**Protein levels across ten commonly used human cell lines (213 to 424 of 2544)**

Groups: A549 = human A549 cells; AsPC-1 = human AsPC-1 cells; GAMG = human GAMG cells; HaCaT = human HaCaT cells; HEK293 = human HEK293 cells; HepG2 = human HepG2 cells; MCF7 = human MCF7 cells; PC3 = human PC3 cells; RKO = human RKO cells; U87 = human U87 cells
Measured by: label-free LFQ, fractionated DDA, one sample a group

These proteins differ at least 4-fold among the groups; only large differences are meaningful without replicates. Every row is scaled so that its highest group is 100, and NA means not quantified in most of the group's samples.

| gene name | protein name | A549 | AsPC-1 | GAMG | HaCaT | HEK293 | HepG2 | MCF7 | PC3 | RKO | U87 |
| --- | --- | --- | --- | --- | --- | --- | --- | --- | --- | --- | --- |
| AK3 | GTP:AMP phosphotransferase AK3, mitochondrial | 27 | 26 | 10 | 14 | 9 | 100 | 18 | 18 | 18 | 42 |
| ERP29 | Endoplasmic reticulum resident protein 29 | 44 | 62 | 39 | 40 | 26 | 100 | 56 | 41 | 24 | 35 |
| SERPINB2 | Plasminogen activator inhibitor 2 | NA | 58 | <1 | 100 | NA | <1 | NA | <1 | NA | 6 |
| HNRNPAB | Heterogeneous nuclear ribonucleoprotein A/B | 69 | 51 | 49 | 53 | 71 | 46 | 100 | 51 | 49 | 25 |
| IGF2R | Cation-independent mannose-6-phosphate receptor | 20 | 5 | 52 | 11 | 39 | 100 | 18 | 30 | 16 | 58 |
| MCM4 | DNA replication licensing factor MCM4 | 95 | 84 | 63 | 72 | 99 | 25 | 100 | 47 | 89 | 69 |
| PKP3 | Plakophilin-3 | 9 | 30 | <1 | 100 | 6 | 9 | 62 | 12 | <1 | <1 |
| SEC24C | Protein transport protein Sec24C | 26 | 26 | 24 | 21 | 16 | 29 | 21 | 100 | 18 | 26 |
| TUBB3 | Tubulin beta-3 chain | 50 | 29 | 53 | 28 | 4 | 32 | 39 | 34 | 9 | 100 |
| NIBAN2 | Protein Niban 2 | 47 | 47 | 68 | 74 | 12 | 13 | 47 | 35 | 44 | 100 |
| EGFR | Epidermal growth factor receptor | 49 | 40 | 67 | 100 | 2 | 5 | 1 | 13 | 3 | 16 |
| RNF213 | E3 ubiquitin-protein ligase RNF213 | 100 | 85 | 33 | 21 | 3 | 20 | 15 | 32 | 4 | 21 |
| SEC31A | Protein transport protein Sec31A | 47 | 52 | 43 | 20 | 37 | 96 | 56 | 64 | 17 | 100 |
| ACADSB | Short/branched chain specific acyl-CoA dehydrogenase, mitochondrial | 10 | 4 | 6 | 5 | 7 | 100 | 7 | 5 | 10 | 6 |
| NSFL1C | NSFL1 cofactor p47 | 73 | 56 | 90 | 67 | 23 | 65 | 28 | 100 | 65 | 32 |
| LTA4H | Leukotriene A-4 hydrolase | 100 | 71 | 37 | 59 | 71 | 50 | 46 | 45 | 64 | 12 |
| GFPT2 | Glutamine--fructose-6-phosphate aminotransferase [isomerizing] 2 | 3 | <1 | 60 | <1 | <1 | <1 | <1 | <1 | 1 | 100 |
| FN1 | Fibronectin | 12 | <1 | 3 | 1 | NA | 100 | 1 | 4 | NA | 32 |
| TOP2A | DNA topoisomerase 2-alpha | 65 | 100 | 49 | 71 | 77 | 17 | 46 | 35 | 29 | 32 |
| SPAG9 | C-Jun-amino-terminal kinase-interacting protein 4 | 36 | 25 | 56 | 23 | 40 | 29 | 17 | 100 | 14 | 45 |
| NSF | Vesicle-fusing ATPase | 43 | 39 | 46 | 17 | 45 | 52 | 44 | 100 | 34 | 50 |
| CKMT1A | Creatine kinase U-type, mitochondrial | 5 | 27 | <1 | 100 | 29 | 2 | 37 | 11 | 6 | NA |
| CRABP2 | Cellular retinoic acid-binding protein 2 | <1 | 41 | NA | 14 | 1 | NA | 100 | 34 | 5 | 5 |
| ALDH4A1 | Delta-1-pyrroline-5-carboxylate dehydrogenase, mitochondrial | 13 | 6 | 7 | 16 | 3 | 100 | 12 | 9 | 5 | <1 |
| EMD | Emerin | 36 | 26 | 100 | 42 | 30 | 10 | 38 | 43 | 27 | 35 |
| CORO1C | Coronin-1C | 61 | 50 | 68 | 42 | 31 | 48 | 23 | 66 | 100 | 80 |
| MYO1B | Unconventional myosin-Ib | 63 | 100 | 34 | 72 | 16 | 48 | 22 | 50 | 26 | 45 |
| DUT | Deoxyuridine 5'-triphosphate nucleotidohydrolase, mitochondrial | 38 | 91 | 55 | 100 | 90 | 17 | 75 | 32 | 84 | 72 |
| IDH2 | Isocitrate dehydrogenase [NADP], mitochondrial | 29 | 11 | 53 | 14 | 13 | 91 | 100 | 29 | 7 | 25 |
| HNRNPDL | Heterogeneous nuclear ribonucleoprotein D-like | 66 | 53 | 48 | 54 | 100 | 62 | 25 | 48 | 68 | 59 |
| ACAT2 | Acetyl-CoA acetyltransferase, cytosolic | 19 | 29 | 71 | 22 | 40 | 100 | 27 | 26 | 29 | 6 |
| PLIN2 | Perilipin-2 | 5 | <1 | <1 | 1 | NA | 100 | <1 | <1 | 1 | NA |
| C1QBP | Complement component 1 Q subcomponent-binding protein, mitochondrial | 10 | 29 | 56 | 69 | 63 | 100 | 51 | 48 | 87 | 81 |
| SLC7A5 | Large neutral amino acids transporter small subunit 1 | 57 | 100 | 19 | 49 | 10 | 36 | 74 | 6 | 11 | 13 |
| AGR2 | Anterior gradient protein 2 homolog | 62 | <1 | NA | 10 | <1 | 2 | 27 | 100 | NA | <1 |
| ACOT1 | Acyl-coenzyme A thioesterase 1 | 29 | 10 | 11 | 11 | 8 | 100 | 7 | 19 | 10 | 25 |
| UAP1 | UDP-N-acetylhexosamine pyrophosphorylase | 1 | 29 | 44 | 17 | 23 | 11 | 7 | 30 | 100 | 11 |
| RCC2 | Protein RCC2 | 36 | 52 | 23 | 55 | 100 | 39 | 56 | 25 | 25 | 20 |
| GSR | Glutathione reductase, mitochondrial | 100 | 15 | 53 | 28 | 38 | 63 | 30 | 31 | 36 | 40 |
| CAST | Calpastatin | 71 | 59 | 76 | 100 | 14 | 22 | 32 | 45 | 34 | 57 |
| SLC25A13 | Electrogenic aspartate/glutamate antiporter SLC25A13, mitochondrial | 31 | 28 | 36 | 28 | 31 | 100 | 50 | 33 | 23 | 34 |
| ECH1 | Delta(3,5)-Delta(2,4)-dienoyl-CoA isomerase, mitochondrial | 100 | 70 | 12 | 13 | 20 | 80 | 42 | 38 | 27 | 53 |
| CRIP2 | Cysteine-rich protein 2 | 35 | <1 | 7 | 67 | 2 | 14 | 67 | 100 | 3 | 24 |
| CES1 | Liver carboxylesterase 1 | 17 | <1 | NA | NA | <1 | 100 | NA | NA | NA | NA |
| C3 | Complement C3 | <1 | 6 | NA | <1 | NA | 100 | NA | NA | NA | 2 |
| CRIP1 | Cysteine-rich protein 1 | 100 | 12 | NA | 81 | <1 | 8 | NA | 36 | NA | NA |
| HSPA2 | Heat shock-related 70 kDa protein 2 | 100 | 2 | 3 | 23 | 1 | 2 | 8 | 11 | <1 | 4 |
| LMO7 | LIM domain 7 | 30 | 57 | 6 | 18 | 2 | 25 | 10 | 100 | 5 | 1 |
| PRKAR1A | cAMP-dependent protein kinase type I-alpha regulatory subunit | 27 | 13 | 70 | 17 | 15 | 27 | 23 | 100 | 20 | 53 |
| CYB5B | Cytochrome b5 type B | 67 | 33 | 18 | 41 | 20 | 100 | 39 | 23 | 20 | 31 |
| MTAP | S-methyl-5'-thioadenosine phosphorylase | NA | 41 | 36 | 25 | 19 | 28 | NA | 34 | 100 | NA |
| IQGAP2 | Ras GTPase-activating-like protein IQGAP2 | 5 | NA | <1 | <1 | 5 | 100 | NA | NA | NA | NA |
| GNAI2 | Guanine nucleotide-binding protein G(i) subunit alpha-2 | 22 | 41 | 100 | 28 | 14 | 23 | 29 | 60 | 29 | 76 |
| S100P | Protein S100-P | 10 | 59 | NA | 7 | NA | 100 | 26 | 12 | NA | NA |
| PSME2 | Proteasome activator complex subunit 2 | 33 | 90 | 50 | 36 | 12 | 100 | 55 | 33 | 31 | 35 |
| VAT1 | Synaptic vesicle membrane protein VAT-1 homolog | 75 | 38 | 58 | 24 | 23 | 90 | 15 | 70 | 42 | 100 |
| FBP1 | Fructose-1,6-bisphosphatase 1 | NA | 15 | NA | 30 | NA | <1 | 100 | 10 | NA | NA |
| ACSL4 | Long-chain-fatty-acid--CoA ligase 4 | 12 | 4 | 25 | 14 | 7 | 100 | 2 | 16 | 18 | 31 |
| CAPZA2 | F-actin-capping protein subunit alpha-2 | 73 | 47 | 100 | 33 | 20 | 47 | 29 | 48 | 40 | 80 |
| ACAA2 | 3-ketoacyl-CoA thiolase, mitochondrial | 46 | 7 | 23 | <1 | 14 | 100 | 34 | 10 | 34 | 19 |
| ADK | Adenosine kinase | 23 | 56 | 29 | 57 | 19 | 38 | 39 | 100 | 16 | 38 |
| ALDOC | Fructose-bisphosphate aldolase C | 31 | 62 | 33 | 34 | 17 | 31 | 70 | 100 | 42 | 44 |
| COMT | Catechol O-methyltransferase | 30 | 29 | 19 | 46 | 23 | 52 | 100 | 25 | 17 | 37 |
| EPB41L2 | Band 4.1-like protein 2 | 49 | 38 | 48 | 23 | 60 | 100 | 15 | 41 | 62 | 50 |
| AK4 | Adenylate kinase 4, mitochondrial | 12 | 22 | 32 | 39 | 24 | 100 | 25 | 57 | 36 | 27 |
| GPT2 | Alanine aminotransferase 2 | 2 | 6 | 1 | 5 | 4 | 100 | 17 | 3 | 12 | 11 |
| UBA2 | SUMO-activating enzyme subunit 2 | 100 | 74 | 33 | 23 | 77 | 68 | 44 | 31 | 14 | 57 |
| BCAM | Basal cell adhesion molecule | 15 | 100 | NA | 16 | <1 | 81 | 2 | 4 | <1 | NA |
| SMS | Spermine synthase | 46 | 33 | 100 | 30 | 24 | 22 | 37 | 35 | 35 | 62 |
| AKR1A1 | Aldo-keto reductase family 1 member A1 | 44 | 78 | 47 | 70 | 87 | 100 | 20 | 53 | 53 | 71 |
| TNKS1BP1 | 182 kDa tankyrase-1-binding protein | 50 | 80 | 24 | 100 | 14 | 17 | 39 | 45 | 22 | 49 |
| SERPINB3 |  | NA | 100 | NA | 9 | NA | NA | NA | NA | NA | NA |
| TWF2 | Twinfilin-2 | 40 | 32 | 56 | 24 | 22 | 51 | 13 | 100 | 52 | 76 |
| CTNNB1 | Catenin beta-1 | 20 | 65 | 27 | 47 | 10 | 100 | 30 | 40 | <1 | 17 |
| SLC2A1 | Solute carrier family 2, facilitated glucose transporter member 1 | 40 | 28 | 31 | 11 | 2 | 100 | 22 | 20 | 5 | 9 |
| EEF1A2 | Elongation factor 1-alpha 2 | 30 | 3 | 7 | 27 | 8 | 11 | 90 | 100 | 4 | 11 |
| SLC25A24 | Mitochondrial adenyl nucleotide antiporter SLC25A24 | 45 | 48 | 44 | 74 | 20 | 24 | 100 | 43 | 26 | 30 |
| ADIRF | Adipogenesis regulatory factor | NA | 26 | <1 | 100 | NA | 1 | 9 | 26 | 3 | NA |
| BZW1 | eIF5-mimic protein 2 | 44 | 100 | 28 | 24 | 29 | 39 | 47 | 70 | 30 | 54 |
| HPCAL1 | Hippocalcin-like protein 1 | 42 | 7 | 67 | 12 | 7 | 20 | 18 | 100 | 36 | 96 |
| SULT1A3/SULT1A4 | Sulfotransferase 1A3 | 15 | 11 | <1 | <1 | 12 | 100 | 8 | NA | NA | <1 |
| FTH1 | Ferritin heavy chain | 10 | 16 | 42 | 27 | 9 | 12 | 16 | 100 | 7 | 63 |
| JPT1 | Jupiter microtubule associated homolog 1 | 64 | 45 | 74 | 69 | 49 | 12 | 57 | 100 | 62 | 30 |
| FAM83H | Protein FAM83H | 13 | 27 | 1 | 100 | <1 | 3 | 27 | 13 | 43 | NA |
| C4B |  | <1 | <1 | <1 | NA | NA | 100 | NA | <1 | NA | 1 |
| CNP | 2',3'-cyclic-nucleotide 3'-phosphodiesterase | 36 | 51 | 32 | 26 | 18 | 100 | 11 | 27 | 23 | 25 |
| SNTB1 | Beta-1-syntrophin | NA | <1 | <1 | 1 | 3 | 100 | <1 | 7 | <1 | 3 |
| GBE1 | 1,4-alpha-glucan-branching enzyme | 36 | 21 | 25 | 8 | 12 | 20 | 16 | 100 | 22 | 83 |
| AGMAT | Guanidino acid hydrolase, mitochondrial | <1 | 3 | NA | NA | NA | 100 | 3 | <1 | 8 | NA |
| SEC22B | Vesicle-trafficking protein SEC22b | 26 | 21 | 26 | 12 | 24 | 39 | 100 | 43 | 15 | 28 |
| IARS2 | Isoleucine--tRNA ligase, mitochondrial | 71 | 54 | 26 | 71 | 41 | 100 | 42 | 83 | 20 | 39 |
| B4DLN1 | Mitochondrial dicarboxylate carrier | 40 | 25 | 22 | 26 | 22 | 100 | 46 | 30 | 40 | 24 |
| PTGES | Prostaglandin E synthase | 11 | 51 | 15 | 26 | NA | NA | <1 | <1 | NA | 100 |
| CSRP1 | Cysteine and glycine-rich protein 1 | 100 | 38 | 49 | 41 | 4 | 7 | 55 | 40 | 32 | 69 |
| STT3A | Dolichyl-diphosphooligosaccharide--protein glycosyltransferase subunit STT3A | 20 | 49 | 47 | 39 | 29 | 100 | 42 | 35 | 28 | 24 |
| AKR1D1 | Aldo-keto reductase family 1 member D1 | 100 | NA | 17 | NA | 2 | 96 | NA | 3 | NA | 25 |
| IPO7 | Importin-7 | 68 | 46 | 82 | 67 | 72 | 41 | 43 | 100 | 24 | 90 |
| PSPH | Phosphoserine phosphatase | 21 | 22 | 11 | 17 | 25 | 100 | 15 | 22 | 9 | 20 |
| CPS1 | Carbamoyl-phosphate synthase [ammonia], mitochondrial | 100 | NA | <1 | <1 | 4 | 23 | <1 | <1 | NA | 3 |
| UPP1 | Uridine phosphorylase 1 | 6 | 15 | 7 | 18 | <1 | 1 | <1 | 17 | 100 | 13 |
| DBN1 | Drebrin | 54 | 13 | 42 | 14 | 33 | 40 | 21 | 100 | 97 | 31 |
| MOGS | Mannosyl-oligosaccharide glucosidase | 19 | 32 | 21 | 24 | 23 | 100 | 52 | 29 | 18 | 31 |
| TMEM43 | Transmembrane protein 43 | 45 | 52 | 50 | 58 | 24 | 38 | 48 | 38 | 34 | 100 |
| EHD2 | EH domain-containing protein 2 | 100 | 81 | 90 | 89 | 3 | 6 | 8 | 25 | 9 | 57 |
| ANPEP | Aminopeptidase N | 6 | <1 | NA | NA | NA | 58 | NA | 100 | NA | <1 |
| PC | Pyruvate carboxylase, mitochondrial | 43 | 15 | 19 | 14 | 10 | 100 | 47 | 33 | 5 | 33 |
| S100A16 | Protein S100-A16 | 37 | 88 | 5 | 100 | <1 | 8 | 100 | 68 | 84 | 24 |
| OGDH | 2-oxoglutarate dehydrogenase complex component E1 | 43 | 62 | 44 | 71 | 15 | 44 | 39 | 63 | 22 | 100 |
| PDLIM5 |  | 61 | 100 | 24 | 42 | 24 | 38 | 26 | 51 | 16 | 85 |
| B2M | Beta-2-microglobulin | 14 | 96 | 100 | 46 | 5 | 25 | 10 | 40 | 28 | 43 |
| AP2A1 | AP-2 complex subunit alpha-1 | 64 | 83 | 51 | 50 | 31 | 43 | 40 | 79 | 24 | 100 |
| STAT1 | Signal transducer and activator of transcription 1-alpha/beta | 78 | 100 | 54 | 32 | 17 | 36 | 40 | 51 | 22 | 33 |
| CRYZ | Quinone oxidoreductase | 74 | 10 | 38 | 31 | 31 | 100 | 22 | 54 | 49 | 87 |
| ICAM1 | Intercellular adhesion molecule 1 | <1 | 66 | 4 | <1 | NA | 100 | <1 | 10 | 9 | <1 |
| ISG15 | Ubiquitin-like protein ISG15 | 2 | 61 | 27 | 11 | NA | 10 | 53 | 100 | 40 | 6 |
| ATP5PD | ATP synthase peripheral stalk subunit d, mitochondrial | 57 | 38 | 23 | 56 | 42 | 100 | 58 | 47 | 43 | 30 |
| PXN | Paxillin | 19 | 28 | 32 | 38 | 5 | 6 | 21 | 100 | 33 | 45 |
| EFHD2 | EF-hand domain-containing protein D2 | 62 | 100 | 99 | 56 | 22 | 15 | 24 | 63 | 54 | 64 |
| ATL3 | Atlastin-3 | 60 | 50 | 67 | 42 | 2 | NA | 46 | 75 | 34 | 100 |
| HMOX1 | Heme oxygenase 1 | 100 | 1 | 14 | <1 | 2 | 3 | <1 | <1 | 16 | 8 |
| PNP | Purine nucleoside phosphorylase | 51 | 80 | 18 | 49 | 62 | 31 | 52 | 54 | 100 | 45 |
| LAD1 | Ladinin-1 | NA | 53 | NA | 100 | NA | 18 | 56 | 6 | NA | NA |
| CUL4B | Cullin-4B | 34 | 22 | 100 | 30 | 34 | 30 | 30 | 37 | 14 | 47 |
| CAT | Catalase | 47 | 17 | 58 | 86 | 27 | 100 | 48 | 94 | 28 | 31 |
| PON2 | Serum paraoxonase/arylesterase 2 | 100 | 24 | 47 | 10 | 12 | 64 | 21 | 33 | 27 | 31 |
| ACSS3 | Acyl-CoA synthetase short-chain family member 3, mitochondrial | NA | 1 | <1 | NA | NA | 100 | <1 | NA | NA | 4 |
| APMAP | Adipocyte plasma membrane-associated protein | 49 | 36 | 73 | 41 | 14 | 100 | 57 | 43 | 39 | 19 |
| CNN3 | Calponin-3 | 37 | 36 | 100 | 35 | 42 | 28 | NA | 30 | 37 | 17 |
| TKFC | Triokinase/FMN cyclase | 25 | 9 | 12 | 21 | 11 | 100 | 43 | 14 | 9 | 12 |
| BAG3 | BAG family molecular chaperone regulator 3 | 41 | 53 | 99 | 69 | 17 | 11 | 100 | 65 | 46 | 70 |
| TACSTD2 | Tumor-associated calcium signal transducer 2 | NA | 100 | NA | 76 | NA | <1 | 29 | <1 | NA | NA |
| EVPL | Envoplakin | 7 | 100 | NA | 86 | NA | <1 | 33 | 9 | NA | NA |
| ENPP1 | Ectonucleotide pyrophosphatase/phosphodiesterase family member 1 | <1 | <1 | 3 | NA | 3 | 100 | 2 | 1 | NA | 2 |
| KRT9 | Keratin, type I cytoskeletal 9 | 49 | 100 | 13 | 56 | 22 | 19 | 18 | 28 | 14 | 37 |
| COL6A1 | Collagen alpha-1(VI) chain | <1 | NA | 26 | NA | 1 | <1 | NA | 100 | NA | 48 |
| SLC25A1 | Tricarboxylate transport protein, mitochondrial | 32 | 34 | 30 | 42 | 24 | 100 | 65 | 35 | 29 | 36 |
| CORO1B | Coronin-1B | 50 | 58 | 51 | 52 | 18 | 45 | 100 | 63 | 42 | 85 |
| AK1 | Adenylate kinase isoenzyme 1 | 21 | 27 | 37 | 64 | 25 | 31 | 29 | 51 | 100 | 70 |
| CAPG | Macrophage-capping protein | 38 | 82 | 35 | 72 | <1 | 8 | 47 | 70 | 27 | 100 |
| CNDP2 | Cytosolic non-specific dipeptidase | 78 | 24 | 42 | 100 | 26 | 66 | 53 | 42 | 62 | 40 |
| STUB1 | E3 ubiquitin-protein ligase CHIP | 24 | 22 | 20 | 28 | 100 | 13 | 80 | 28 | 33 | 42 |
| CLTB | Clathrin light chain B | 26 | 55 | 37 | 57 | 22 | 18 | 100 | 37 | 29 | 8 |
| NIBAN1 | Protein Niban 1 | 2 | 32 | 3 | 56 | <1 | <1 | <1 | 11 | NA | 100 |
| CDK1 | Cyclin-dependent kinase 1 | 73 | 100 | 51 | 69 | 86 | 17 | 40 | 77 | 70 | 45 |
| DST | Dystonin | 35 | 33 | 23 | 19 | 19 | 8 | 9 | 21 | 7 | 100 |
| ASNS | Asparagine synthetase [glutamine-hydrolyzing] | 37 | 76 | 44 | 45 | 100 | 63 | 96 | 24 | 49 | 94 |
| S100A14 | Protein S100-A14 | NA | 68 | <1 | 100 | NA | <1 | 30 | 2 | NA | NA |
| PFKM | ATP-dependent 6-phosphofructokinase, muscle type | 35 | 51 | 59 | 51 | 46 | 11 | 47 | 53 | 100 | 81 |
| ACADVL | Very long-chain specific acyl-CoA dehydrogenase, mitochondrial | 89 | 42 | 44 | 100 | 15 | 75 | 51 | 93 | 54 | 50 |
| F3 | Tissue factor | NA | 100 | NA | 27 | NA | NA | NA | NA | NA | 1 |
| SEC23A | Protein transport protein Sec23A | 46 | 24 | 32 | 25 | 30 | 100 | 35 | 71 | 24 | 59 |
| SPTBN2 | Spectrin beta chain, non-erythrocytic 2 | 2 | 100 | NA | 22 | 22 | <1 | 92 | 26 | 27 | NA |
| GLS | Glutaminase kidney isoform, mitochondrial | 77 | 24 | 55 | 47 | 31 | 100 | 31 | 76 | 46 | 36 |
| STOM | Stomatin | 26 | 100 | 10 | NA | 4 | 75 | 15 | <1 | NA | 17 |
| ITGA3 | Integrin alpha-3 | 71 | 42 | 98 | 32 | <1 | <1 | 14 | 81 | <1 | 100 |
| ABAT | 4-aminobutyrate aminotransferase, mitochondrial | NA | 4 | NA | 5 | NA | 100 | 48 | NA | <1 | NA |
| QPRT | Nicotinate-nucleotide pyrophosphorylase [carboxylating] | NA | <1 | NA | NA | <1 | 100 | 38 | NA | NA | 2 |
| NDRG1 | Protein NDRG1 | 17 | 38 | 12 | 14 | 10 | 15 | 25 | 100 | 7 | 23 |
| GK/GK3 | Glycerol kinase | NA | <1 | 3 | NA | 3 | 100 | 1 | 4 | 1 | 2 |
| DECR1 | 2,4-dienoyl-CoA reductase [(3E)-enoyl-CoA-producing], mitochondrial | 28 | 13 | 22 | 35 | <1 | 52 | 43 | 100 | 74 | 37 |
| EPB41L1 | Band 4.1-like protein 1 | 76 | 53 | 8 | 100 | 2 | 5 | 14 | 20 | 2 | 1 |
| LGALS7 | Galectin-7 | NA | <1 | NA | 100 | NA | <1 | 1 | NA | NA | NA |
| SQOR | Sulfide:quinone oxidoreductase, mitochondrial | 100 | 82 | 30 | 49 | <1 | 27 | 14 | 38 | 10 | 69 |
| TRIP6 | Thyroid receptor-interacting protein 6 | 25 | 60 | 63 | 53 | 39 | NA | 100 | 10 | 72 | 45 |
| LRP1 | Prolow-density lipoprotein receptor-related protein 1 | 7 | NA | 3 | 8 | <1 | 25 | 3 | 14 | NA | 100 |
| ITGA2 | Integrin alpha-2 | 38 | 69 | 14 | 57 | 4 | 79 | 38 | 100 | 9 | 57 |
| PPP6R2 | Serine/threonine-protein phosphatase 6 regulatory subunit 2 | 24 | 100 | 18 | 60 | 26 | 74 | 70 | 25 | 11 | 12 |
| PDCD5 | Programmed cell death protein 5 | 56 | 55 | 63 | 20 | 100 | 26 | 32 | 33 | 48 | 74 |
| TRIM25 | E3 ubiquitin/ISG15 ligase TRIM25 | 50 | 79 | 51 | 71 | 19 | 50 | 78 | 100 | 34 | 56 |
| GMDS | GDP-mannose 4,6 dehydratase | 7 | 10 | 13 | 11 | 10 | 100 | 16 | 21 | 8 | 5 |
| DNMT1 | DNA (cytosine-5)-methyltransferase 1 | 32 | 84 | 52 | 71 | 69 | 16 | 60 | 69 | 100 | 54 |
| CYB5A | Cytochrome b5 | 69 | 23 | 9 | 51 | 21 | 100 | 41 | 53 | 16 | 17 |
| MYO1E | Unconventional myosin-Ie | 51 | 100 | 34 | 66 | 13 | 7 | 7 | 22 | 4 | 39 |
| SEC13 | Protein SEC13 homolog | 64 | 53 | 22 | 36 | 34 | 100 | 63 | 42 | 17 | 46 |
| PKP1 | Plakophilin-1 | NA | 2 | NA | 100 | NA | NA | 4 | 28 | NA | NA |
| B4DWS9 | cDNA FLJ57640, highly similar to Serpin B5 | NA | 19 | NA | 100 | NA | 2 | <1 | 26 | NA | NA |
| LXN | Latexin | 37 | 9 | NA | 6 | 9 | NA | 100 | 18 | 6 | 5 |
| SYNE2 | Nesprin-2 | 32 | 100 | 17 | 69 | 36 | 4 | 53 | 24 | 13 | 5 |
| CAPNS1 | Calpain small subunit 1 | 76 | 72 | 53 | 52 | 19 | 21 | 42 | 93 | 44 | 100 |
| SERPINB6 | Serpin B6 | 83 | 98 | 72 | 100 | 17 | 45 | 58 | 98 | 42 | 74 |
| VAPB | Vesicle-associated membrane protein-associated protein B/C | 23 | 26 | 32 | 49 | 24 | 49 | 100 | 37 | 34 | 45 |
| TUBB6 | Tubulin beta-6 chain | 28 | 71 | 52 | 13 | 10 | 4 | 28 | 10 | 2 | 100 |
| PITRM1 | Presequence protease, mitochondrial | 64 | 25 | 38 | 51 | 33 | 48 | 63 | 78 | 41 | 100 |
| S100A13 | Protein S100-A13 | 48 | 77 | 28 | 43 | 35 | 22 | 86 | 89 | 100 | 30 |
| DDAH1 | N(G),N(G)-dimethylarginine dimethylaminohydrolase 1 | 13 | 20 | 47 | 26 | 29 | 100 | 8 | 81 | 62 | 3 |
| SSR4 | Translocon-associated protein subunit delta | 29 | 38 | 29 | 37 | 19 | 100 | 32 | 39 | 39 | 25 |
| ARHGAP29 | Rho GTPase-activating protein 29 | 3 | 6 | 23 | 16 | 2 | <1 | <1 | 100 | <1 | 3 |
| TJP2 |  | 6 | 60 | 64 | 100 | 10 | 78 | 20 | 31 | 1 | 51 |
| HMGN1 | Non-histone chromosomal protein HMG-14 | 22 | 43 | 38 | 21 | 38 | 36 | 100 | 41 | 27 | 25 |
| PGLS | 6-phosphogluconolactonase | 53 | 58 | 47 | 50 | 21 | 39 | 37 | 94 | 22 | 100 |
| PFKL | ATP-dependent 6-phosphofructokinase, liver type | 31 | 55 | 61 | 38 | 51 | 64 | 71 | 100 | 18 | 45 |
| HK2 | Hexokinase-2 | <1 | 34 | 28 | 20 | 29 | 70 | 34 | 100 | 84 | 57 |
| SERPINB1 | Leukocyte elastase inhibitor | 91 | 100 | 16 | 60 | 6 | 56 | 28 | 48 | 28 | 48 |
| DLAT | Dihydrolipoyllysine-residue acetyltransferase component of pyruvate dehydrogenase complex, mitochondrial | 40 | 47 | 57 | 45 | 57 | 100 | 41 | 61 | 25 | 26 |
| EPHA2 | Ephrin type-A receptor 2 | 21 | 29 | 100 | 3 | 1 | 13 | 5 | 92 | 46 | 10 |
| PLOD2 | Procollagen-lysine,2-oxoglutarate 5-dioxygenase 2 | 100 | 27 | 68 | 4 | 21 | 59 | 24 | 28 | NA | 72 |
| CYB5R1 | NADH-cytochrome b5 reductase 1 | 16 | 100 | 20 | 87 | 20 | 26 | 20 | 54 | 23 | 36 |
| HSPA4L | Heat shock 70 kDa protein 4L | 33 | 73 | 24 | 12 | 78 | 44 | 58 | 24 | 100 | 22 |
| SERPINA3 | Alpha-1-antichymotrypsin | NA | <1 | NA | NA | NA | 100 | 1 | NA | NA | NA |
| PAPSS2 | Bifunctional 3'-phosphoadenosine 5'-phosphosulfate synthase 2 | 40 | 22 | 1 | 4 | 17 | 3 | 100 | 30 | 4 | 20 |
| KRT10 | Keratin, type I cytoskeletal 10 | 33 | 49 | 16 | 100 | 20 | 22 | 13 | 36 | 13 | 48 |
| SARG | Specifically androgen-regulated gene protein | <1 | 28 | NA | 100 | NA | <1 | <1 | 2 | NA | NA |
| SQSTM1 | Sequestosome-1 | 34 | 31 | 100 | 35 | 6 | 13 | 8 | 49 | 25 | 50 |
| DHCR24 | Delta(24)-sterol reductase | 10 | 29 | 30 | 22 | 12 | 100 | 39 | 20 | 29 | 11 |
| CLIP1 | CAP-Gly domain-containing linker protein 1 | 59 | 68 | 82 | 65 | 20 | 32 | 29 | 65 | 43 | 100 |
| IGF2BP2 | Insulin-like growth factor 2 mRNA-binding protein 2 | 10 | 38 | 62 | 42 | 49 | 100 | <1 | 76 | 33 | 48 |
| EHD4 | EH domain-containing protein 4 | 23 | 77 | 79 | 100 | 25 | 15 | 23 | 85 | 27 | 17 |
| TOMM34 | Mitochondrial import receptor subunit TOM34 | 18 | 34 | 34 | 49 | 36 | 33 | 57 | 63 | 100 | 46 |
| ZNF185 | Zinc finger protein 185 | 18 | 74 | 8 | 19 | <1 | NA | 16 | 100 | NA | NA |
| MDN1 | Midasin | 26 | 45 | 23 | 42 | 100 | 65 | 40 | 21 | 53 | 24 |
| PSMD5 | 26S proteasome non-ATPase regulatory subunit 5 | 75 | 71 | 57 | 77 | <1 | 39 | 80 | 48 | 100 | 88 |
| STAU1 | Double-stranded RNA-binding protein Staufen homolog 1 | 49 | 8 | 66 | 66 | 54 | 85 | 40 | 76 | 100 | 69 |